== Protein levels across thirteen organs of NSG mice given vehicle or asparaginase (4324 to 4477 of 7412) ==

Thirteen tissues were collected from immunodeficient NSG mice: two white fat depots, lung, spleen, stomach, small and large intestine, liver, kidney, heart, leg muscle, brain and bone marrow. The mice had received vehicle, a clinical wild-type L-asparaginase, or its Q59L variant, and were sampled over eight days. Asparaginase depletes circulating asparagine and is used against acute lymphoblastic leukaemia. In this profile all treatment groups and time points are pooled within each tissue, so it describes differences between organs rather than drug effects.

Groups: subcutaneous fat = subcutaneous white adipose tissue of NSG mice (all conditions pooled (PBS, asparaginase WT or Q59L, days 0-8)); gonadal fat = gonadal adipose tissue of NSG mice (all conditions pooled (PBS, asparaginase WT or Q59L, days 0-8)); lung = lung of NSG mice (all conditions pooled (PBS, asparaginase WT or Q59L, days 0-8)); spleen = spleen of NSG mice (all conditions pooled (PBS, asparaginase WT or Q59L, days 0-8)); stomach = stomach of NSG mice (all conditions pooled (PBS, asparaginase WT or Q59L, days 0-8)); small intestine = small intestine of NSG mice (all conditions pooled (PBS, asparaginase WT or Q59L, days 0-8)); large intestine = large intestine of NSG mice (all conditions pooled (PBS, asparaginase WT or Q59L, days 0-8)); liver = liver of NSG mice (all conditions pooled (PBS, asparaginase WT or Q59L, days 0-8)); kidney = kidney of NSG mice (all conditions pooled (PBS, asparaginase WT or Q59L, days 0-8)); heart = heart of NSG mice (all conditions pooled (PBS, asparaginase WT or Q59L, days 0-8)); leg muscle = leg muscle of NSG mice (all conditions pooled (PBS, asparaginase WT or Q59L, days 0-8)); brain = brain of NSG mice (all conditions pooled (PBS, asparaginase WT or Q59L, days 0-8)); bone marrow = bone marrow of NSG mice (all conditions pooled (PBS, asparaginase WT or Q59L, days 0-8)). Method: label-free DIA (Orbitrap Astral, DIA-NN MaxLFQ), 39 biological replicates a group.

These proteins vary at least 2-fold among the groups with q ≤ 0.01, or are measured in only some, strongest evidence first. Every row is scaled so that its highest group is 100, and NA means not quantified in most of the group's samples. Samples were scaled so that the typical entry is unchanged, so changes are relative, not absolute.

symbol	accession	name	subcutaneous fat	gonadal fat	lung	spleen	stomach	small intestine	large intestine	liver	kidney	heart	leg muscle	brain	bone marrow
Pfn1	P62962	Profilin-1	50	48	67	94	89	56	86	33	28	52	31	29	100
Vrk1	Q80X41	Serine/threonine-protein kinase VRK1	35	36	59	47	30	100	50	30	28	NA	NA	32	69
Ywhae	P62259	14-3-3 protein epsilon	56	55	45	30	39	35	43	28	51	73	100	96	29
Gga3	Q8BMI3	ADP-ribosylation factor-binding protein GGA3	34	28	36	42	32	39	31	48	30	32	NA	100	39
Gm12250	Q0GUM3	Interferon-gamma-inducible GTPase 10	28	33	28	61	NA	100	30	NA	NA	NA	NA	NA	30
Cr1l	Q64735	Complement component receptor 1-like protein	81	67	100	57	43	37	45	28	43	55	NA	35	47
Synrg	Q5SV85	Synergin gamma	34	33	32	33	45	61	45	52	100	36	NA	91	28
Bet1l	O35153	BET1-like protein	61	61	70	28	65	44	100	56	59	NA	NA	30	32
Mef2d	Q63943	Myocyte-specific enhancer factor 2D	35	28	35	30	33	NA	32	30	33	51	64	100	34
Hdgf	P51859	Hepatoma-derived growth factor	56	49	48	28	44	63	61	84	100	46	75	40	32
Osbpl2	Q8BX94	Oxysterol-binding protein-related protein 2	39	39	54	47	55	NA	58	28	28	36	NA	100	51
Slc41a3	Q921R8	Solute carrier family 41 member 3	NA	NA	22	NA	32	NA	NA	NA	NA	NA	100	33	NA
Q9CWB7	Q9CWB7	Glutaredoxin-like protein C5orf63 homolog	NA	26	NA	NA	NA	NA	53	26	100	98	NA	29	NA
Iars1	Q8BU30	Isoleucine--tRNA ligase, cytoplasmic	28	28	36	79	67	49	55	59	47	37	40	37	100
TCAIM	Q66JZ4	T-cell activation inhibitor, mitochondrial	50	28	NA	NA	43	NA	NA	65	100	78	NA	72	NA
Rps3a	P97351	Small ribosomal subunit protein eS1	40	43	52	100	80	32	72	85	41	55	34	28	99
Ddx23	D3Z0M9	Probable ATP-dependent RNA helicase DDX23	37	36	64	83	52	100	58	49	41	28	29	42	93
Tm9sf1	Q9DBU0	Transmembrane 9 superfamily member 1	62	50	60	38	66	50	100	47	45	NA	NA	28	40
Ppm1b	P36993	Protein phosphatase 1B	56	57	43	41	36	28	50	43	45	95	100	42	43
Tmem102	Q3UPR7	Transmembrane protein 102	NA	NA	26	NA	72	73	68	61	100	NA	NA	NA	NA
Ssrp1	Q08943	FACT complex subunit SSRP1	51	54	54	51	73	96	100	71	46	36	28	53	67
Larp4b	Q6A0A2	La-related protein 4B	28	29	34	69	48	80	44	100	68	36	44	33	72
Csnk2a2	O54833	Casein kinase II subunit alpha'	46	56	55	57	46	58	44	32	31	28	36	100	60
Alg5	Q9DB25	Dolichyl-phosphate beta-glucosyltransferase	86	97	73	42	100	52	81	34	46	28	35	36	35
Drg1	P32233	Developmentally-regulated GTP-binding protein 1	46	46	67	100	87	86	74	73	54	28	39	55	93
Eif2a	Q8BJW6	Eukaryotic translation initiation factor 2A	45	52	46	63	50	100	57	58	55	39	73	28	71
Fli1	P26323	Friend leukemia integration 1 transcription factor	78	80	73	48	NA	NA	28	NA	54	61	NA	NA	100
Kifc1	Q9QWT9	Kinesin-like protein KIFC1	NA	NA	NA	86	16	NA	21	NA	NA	NA	NA	NA	100
Nudt4	Q8R2U6	Diphosphoinositol polyphosphate phosphohydrolase 2	49	48	30	28	30	100	54	57	60	68	60	70	36
Txnrd1	Q9JMH6	Thioredoxin reductase 1, cytoplasmic	46	54	28	67	36	45	54	66	58	49	100	78	63
Mrto4	Q9D0I8	mRNA turnover protein 4 homolog	40	34	56	89	53	61	50	45	30	28	67	30	100
Gba1	P17439	Lysosomal acid glucosylceramidase	100	84	47	37	97	84	90	78	28	36	47	44	40
Rflnb	Q5SVD0	Refilin-B	56	43	28	NA	65	NA	79	NA	30	NA	NA	NA	100
Camsap3	Q80VC9	Calmodulin-regulated spectrin-associated protein 3	NA	NA	26	NA	47	46	35	31	52	NA	NA	100	NA
Tcea1	P10711	Transcription elongation factor A protein 1	41	39	60	75	47	100	77	79	85	37	28	51	78
Psma4	Q9R1P0	Proteasome subunit alpha type-4	86	90	72	51	50	28	77	82	47	88	100	69	58
Cfap36	Q8C6E0	Cilia- and flagella-associated protein 36	54	76	48	33	50	50	58	NA	87	56	NA	100	28
Eif4a1	P60843	Eukaryotic initiation factor 4A-I	50	56	42	86	60	82	53	77	43	28	33	31	100
Fam210b	Q9D8B6	Protein FAM210B, mitochondrial	NA	39	49	96	79	64	39	93	28	NA	NA	69	100
Ipo4	Q8VI75	Importin-4	32	32	43	64	46	100	37	31	28	NA	NA	54	69
Metap2	O08663	Methionine aminopeptidase 2	32	31	36	64	43	33	31	28	41	33	48	30	100
Wasf2	Q8BH43	Actin-binding protein WASF2	94	80	100	84	73	82	94	85	79	43	28	30	71
Txlng	Q8BHN1	Gamma-taxilin	57	75	42	62	28	100	41	92	59	59	NA	34	68
Itga4	Q00651	Integrin alpha-4	50	NA	NA	100	NA	NA	28	NA	NA	NA	NA	NA	89
Dip2a	Q8BWT5	Disco-interacting protein 2 homolog A	29	29	35	41	51	83	49	NA	28	NA	NA	100	NA
Vps26a	P40336	Vacuolar protein sorting-associated protein 26A	81	81	45	40	35	28	41	30	54	100	31	43	31
Mri1	Q9CQT1	Methylthioribose-1-phosphate isomerase	54	62	54	94	51	51	48	87	49	40	55	28	100
Wdr26	Q8C6G8	WD repeat-containing protein 26	55	54	50	84	38	28	47	46	33	48	54	71	100
Tgoln2	Q62314	Trans-Golgi network integral membrane protein 2	52	51	40	28	29	66	100	43	45	NA	NA	37	40
Masp1	P98064	Mannan-binding lectin serine protease 1	78	63	NA	62	NA	NA	NA	84	NA	100	NA	28	62
Eif3g	Q9Z1D1	Eukaryotic translation initiation factor 3 subunit G	47	45	28	62	49	65	50	100	65	37	39	29	72
Prmt5	Q8CIG8	Protein arginine N-methyltransferase 5	56	69	38	50	42	100	63	28	54	71	79	79	65
Gdap1	O88741	Ganglioside-induced differentiation-associated protein 1	NA	NA	NA	NA	NA	NA	18	NA	NA	NA	NA	100	NA
Akr1e2	Q9DCT1	1,5-anhydro-D-fructose reductase	73	84	34	34	38	69	60	51	86	83	100	69	28
Rabl3	Q9D4V7	Rab-like protein 3	34	38	34	28	31	100	40	52	34	36	84	55	35
Nom1	Q3UFM5	Nucleolar MIF4G domain-containing protein 1	NA	NA	NA	NA	NA	100	17	43	52	NA	NA	NA	NA
Abhd16a	Q9Z1Q2	Phosphatidylserine lipase ABHD16A	64	84	65	56	42	34	34	28	34	65	69	100	40
Otud6b	Q8K2H2	Deubiquitinase OTUD6B	38	42	28	29	31	NA	32	52	40	58	100	51	35
Cherp	Q8CGZ0	Calcium homeostasis endoplasmic reticulum protein	34	37	47	74	44	100	55	75	70	28	NA	46	76
Mblac2	Q8BL86	Acyl-coenzyme A thioesterase MBLAC2	NA	NA	NA	NA	28	NA	NA	NA	NA	NA	NA	100	NA
Pqbp1	Q91VJ5	Polyglutamine-binding protein 1	40	40	38	39	28	NA	44	100	67	47	39	66	35
Sh3bp1	P55194	SH3 domain-binding protein 1	42	37	67	98	60	59	31	28	33	NA	NA	45	100
Mrtfb	P59759	Myocardin-related transcription factor B	34	40	69	29	34	93	66	65	55	28	33	100	28
Cyp2c68	K7N6C2	Cytochrome P450, family 2, subfamily c, polypeptide 68	NA	NA	NA	NA	NA	15	18	100	NA	NA	NA	NA	NA
Gjb1	P28230	Gap junction beta-1 protein	NA	NA	NA	NA	66	NA	NA	100	NA	NA	NA	18	NA
Dock9	Q8BIK4	Dedicator of cytokinesis protein 9	43	35	100	42	41	28	28	29	36	28	NA	57	60
Cmah	Q61419	Cytidine monophosphate-N-acetylneuraminic acid hydroxylase	29	NA	NA	63	28	NA	NA	100	55	NA	NA	NA	56
Filip1l	Q6P6L0	Filamin A-interacting protein 1-like	33	28	36	39	83	81	100	NA	31	51	89	48	NA
Rpl11	Q9CXW4	Large ribosomal subunit protein uL5	43	44	34	70	78	71	76	100	44	35	32	28	80
Ptgr3	Q8BGC4	Prostaglandin reductase-3	69	76	39	29	96	53	64	92	100	98	34	34	28
Gde1	Q9JL56	Glycerophosphodiester phosphodiesterase 1	39	52	88	NA	69	45	28	NA	50	NA	48	100	NA
Aurkb	O70126	Aurora kinase B	NA	NA	NA	87	NA	NA	19	NA	NA	NA	NA	NA	100
Ppp2r5b	Q6PD28	Serine/threonine-protein phosphatase 2A 56 kDa regulatory subunit beta isoform	50	42	50	43	40	NA	28	NA	NA	NA	NA	100	44
Rap2b	P61226	Ras-related protein Rap-2b	42	52	30	41	NA	NA	NA	NA	NA	NA	NA	100	28
Tmco1	Q921L3	Calcium load-activated calcium channel	66	78	NA	90	57	NA	55	83	46	28	53	48	100
Tor1aip1	Q921T2	Torsin-1A-interacting protein 1	74	70	100	51	44	43	43	54	37	36	80	28	56
Picalm	Q7M6Y3	Phosphatidylinositol-binding clathrin assembly protein	79	67	84	100	39	61	42	38	89	28	36	70	97
Kif3a	P28741	Kinesin-like protein KIF3A	40	38	44	47	43	37	31	28	30	NA	NA	100	35
Degs1	O09005	Sphingolipid delta(4)-desaturase DES1	63	47	48	54	100	NA	28	NA	NA	NA	NA	59	75
Fnbp1l	Q8K012	Formin-binding protein 1-like	37	40	100	28	53	58	50	38	76	80	NA	76	32
Tm9sf3	Q9ET30	Transmembrane 9 superfamily member 3	40	40	58	40	86	97	100	32	44	NA	NA	28	35
Nop58	Q6DFW4	Nucleolar protein 58	37	39	58	62	93	83	100	66	45	36	28	54	54
Tex2	Q6ZPJ0	Testis-expressed protein 2	55	46	35	32	45	28	30	100	42	NA	NA	77	37
Cops2	P61202	COP9 signalosome complex subunit 2	47	51	50	56	46	28	45	38	49	50	67	100	49
Mfsd3	Q5U419	Major facilitator superfamily domain-containing protein 3	66	77	28	37	51	NA	34	60	NA	NA	100	33	29
Ccdc25	Q78PG9	Coiled-coil domain-containing protein 25	38	43	28	30	46	100	51	60	64	61	86	46	38
Abra	Q8BUZ1	Actin-binding Rho-activating protein	NA	NA	NA	NA	NA	NA	NA	NA	NA	21	100	NA	NA
Git2	Q9JLQ2	ARF GTPase-activating protein GIT2	45	39	100	68	36	NA	28	NA	32	35	40	31	93
Smarca4	Q3TKT4	SWI/SNF-related matrix-associated actin-dependent regulator of chromatin subfamily A member 4	31	28	54	82	58	64	54	29	32	NA	40	46	100
Elmo2	Q8BHL5	Engulfment and cell motility protein 2	49	44	94	73	47	NA	28	NA	NA	NA	NA	100	82
Cbx3	P23198	Chromobox protein homolog 3	47	45	50	37	40	100	81	42	47	28	29	45	48
Plch2	A2AP18	1-phosphatidylinositol 4,5-bisphosphate phosphodiesterase eta-2	NA	NA	NA	NA	19	NA	22	NA	NA	NA	NA	100	NA
Sec11c	Q9D8V7	Signal peptidase complex catalytic subunit SEC11C	35	28	31	45	100	61	38	NA	NA	NA	NA	40	70
Arhgef7	Q9ES28	Rho guanine nucleotide exchange factor 7	40	44	98	70	42	49	43	28	48	34	36	100	63
Phka2	Q8BWJ3	Phosphorylase b kinase regulatory subunit alpha, liver isoform	84	93	72	65	49	NA	28	100	NA	NA	NA	49	98
Pgls	Q9CQ60	6-phosphogluconolactonase	69	83	48	66	41	28	54	69	56	87	41	31	100
Ufl1	Q8CCJ3	E3 UFM1-protein ligase 1	42	54	59	47	68	69	49	100	39	28	39	37	45
Usp5	P56399	Ubiquitin carboxyl-terminal hydrolase 5	64	69	44	42	37	28	38	44	47	30	42	100	41
Ak5	Q920P5	Adenylate kinase isoenzyme 5	NA	NA	NA	NA	NA	NA	NA	NA	NA	28	100	72	NA
Slc38a10	Q5I012	Solute carrier family 38 member 10	57	54	63	70	100	91	71	33	44	NA	NA	28	49
Ralgapa1	Q6GYP7	Ral GTPase-activating protein subunit alpha-1	33	28	51	45	41	33	29	NA	34	37	NA	100	55
Smpd1	Q04519	Sphingomyelin phosphodiesterase	45	59	43	29	66	NA	45	47	38	100	28	90	32
Sipa1	P46062	Signal-induced proliferation-associated protein 1	43	42	80	59	28	100	30	35	30	35	31	32	63
Oard1	Q8R5F3	ADP-ribose glycohydrolase OARD1	46	49	46	100	54	62	47	46	47	56	75	28	77
Mtmr1	Q9Z2C4	Phosphatidylinositol-3-phosphate phosphatase MTMR1	40	39	28	32	31	NA	35	52	45	NA	NA	100	34
Psmb3	Q9R1P1	Proteasome subunit beta type-3	50	49	36	30	34	100	46	39	33	44	42	39	29
Ube2j1	Q9JJZ4	Ubiquitin-conjugating enzyme E2 J1	50	44	38	91	47	39	29	75	37	NA	NA	66	100
Slc14a1	Q8VHL0	Urea transporter 1	NA	NA	55	100	NA	NA	NA	NA	NA	29	NA	78	45
Cpe	Q00493	Carboxypeptidase E	NA	NA	NA	NA	23	20	32	NA	NA	NA	NA	100	NA
Nob1	Q8BW10	RNA-binding protein NOB1	NA	28	NA	79	38	NA	35	NA	NA	NA	NA	34	100
Akap1	O08715	A-kinase anchor protein 1, mitochondrial	56	64	29	36	59	75	56	90	66	100	76	56	36
Ptpn11	P35235	Tyrosine-protein phosphatase non-receptor type 11	54	71	65	66	51	29	54	30	38	100	62	94	70
Thop1	Q8C1A5	Thimet oligopeptidase	50	53	46	69	73	72	62	29	33	40	94	100	73
Pola2	P33611	DNA polymerase alpha subunit B	NA	NA	NA	79	33	29	31	NA	NA	NA	NA	NA	100
Strada	Q3UUJ4	STE20-related kinase adapter protein alpha	NA	37	47	44	35	NA	28	NA	NA	NA	NA	100	52
Lrrc1	Q80VQ1	Leucine-rich repeat-containing protein 1	NA	52	100	29	90	55	92	NA	96	66	NA	32	37
Crk	Q64010	Adapter molecule crk	78	75	79	35	58	34	80	66	100	92	64	81	29
Patj	Q63ZW7	InaD-like protein	NA	NA	86	NA	28	58	30	42	100	NA	NA	47	NA
Appl2	Q8K3G9	DCC-interacting protein 13-beta	40	31	48	35	93	29	100	29	43	46	47	65	30
Cybc1	Q3TYS2	Cytochrome b-245 chaperone 1	51	50	76	100	59	70	41	NA	29	NA	NA	44	87
Srsf3	P84104	Serine/arginine-rich splicing factor 3	43	49	29	96	50	61	81	97	57	48	36	57	100
Dnajb6	O54946	DnaJ homolog subfamily B member 6	36	35	36	46	32	39	29	33	32	100	49	76	40
Shc1	P98083	SHC-transforming protein 1	60	64	67	79	66	72	75	62	66	37	33	29	100
Eps8l1	Q8R5F8	Epidermal growth factor receptor kinase substrate 8-like protein 1	NA	NA	66	NA	100	NA	26	NA	37	NA	NA	NA	NA
Fyn	P39688	Tyrosine-protein kinase Fyn	67	56	78	54	42	51	29	44	36	44	NA	100	36
Akap8	Q9DBR0	A-kinase anchor protein 8	42	40	44	58	39	86	67	76	100	52	38	29	71
Smarcd2	Q99JR8	SWI/SNF-related matrix-associated actin-dependent regulator of chromatin subfamily D member 2	41	41	53	83	50	54	52	53	40	NA	NA	29	100
Pxk	Q8BX57	PX domain-containing protein kinase-like protein	37	48	66	47	42	100	46	45	97	29	NA	91	54
Trim56	Q80VI1	E3 ubiquitin-protein ligase TRIM56	62	67	96	91	71	100	81	78	70	NA	NA	29	94
Stk24	Q99KH8	Serine/threonine-protein kinase 24	50	53	100	78	89	68	75	33	75	42	29	76	84
Abcg3	Q99P81	ATP-binding cassette sub-family G member 3	NA	NA	NA	100	NA	NA	NA	NA	NA	NA	NA	NA	29
Itgax	Q9QXH4	Integrin alpha-X	NA	NA	71	100	NA	79	NA	NA	NA	NA	NA	NA	29
Hs2st1	Q8R3H7	Heparan sulfate 2-O-sulfotransferase 1	50	46	100	36	52	NA	38	NA	29	NA	NA	40	42
Lamtor1	Q9CQ22	Ragulator complex protein LAMTOR1	88	100	68	60	57	41	44	45	70	42	29	51	69
Baiap2l2	Q80Y61	BAR/IMD domain-containing adapter protein 2-like 2	NA	NA	NA	NA	NA	100	29	NA	26	NA	NA	NA	NA
Sec61a2	Q9JLR1	Protein transport protein Sec61 subunit alpha isoform 2	29	31	NA	NA	NA	NA	NA	NA	NA	NA	100	74	NA
Csnk1d	Q9DC28	Casein kinase I isoform delta	35	35	64	36	57	75	59	36	29	31	96	100	40
Gfm2	Q8R2Q4	Ribosome-releasing factor 2, mitochondrial	61	66	29	57	72	56	59	83	99	100	85	44	54
Ube4a	E9Q735	Ubiquitin conjugation factor E4 A	74	71	94	78	70	59	52	72	61	29	36	100	73
Chmp6	P0C0A3	Charged multivesicular body protein 6	49	36	100	42	47	NA	34	NA	38	NA	NA	88	29
Ubap2	Q91VX2	Ubiquitin-associated protein 2	29	32	30	75	48	88	61	57	95	60	100	40	65
Dcaf1	Q80TR8	DDB1- and CUL4-associated factor 1	29	33	47	100	45	69	55	52	55	NA	NA	34	79
Cct4	P80315	T-complex protein 1 subunit delta	38	45	56	87	54	58	46	46	47	29	30	72	100
Ktn1	Q61595	Kinectin	29	29	52	45	48	49	62	42	44	61	100	56	35
Smpd4	Q6ZPR5	Sphingomyelin phosphodiesterase 4	44	39	75	89	59	29	49	37	34	NA	NA	40	100
Amy1	P00687	Alpha-amylase 1	68	67	31	40	72	NA	29	52	30	37	100	NA	31
Ppp6r1	Q7TSI3	Serine/threonine-protein phosphatase 6 regulatory subunit 1	44	44	82	100	63	97	55	57	48	29	41	48	98
Pigk	Q9CXY9	GPI-anchor transamidase	77	88	62	68	100	NA	86	47	33	29	35	87	73
Tmem205	Q91XE8	Transmembrane protein 205	40	57	NA	NA	NA	NA	NA	100	29	NA	NA	NA	NA
Drg2	Q9QXB9	Developmentally-regulated GTP-binding protein 2	53	52	38	67	66	32	41	41	32	29	34	100	68
Cpsf7	Q8BTV2	Cleavage and polyadenylation specificity factor subunit 7	60	57	57	60	49	29	61	76	74	38	56	100	59
Plekha2	Q9ERS5	Pleckstrin homology domain-containing family A member 2	37	38	93	56	61	87	62	NA	34	100	NA	29	61
Stx12	Q9ER00	Syntaxin-12	99	73	100	94	74	48	52	29	33	59	NA	90	63
Hspa13	Q8BM72	Heat shock 70 kDa protein 13	82	92	35	34	45	48	35	100	48	29	31	50	41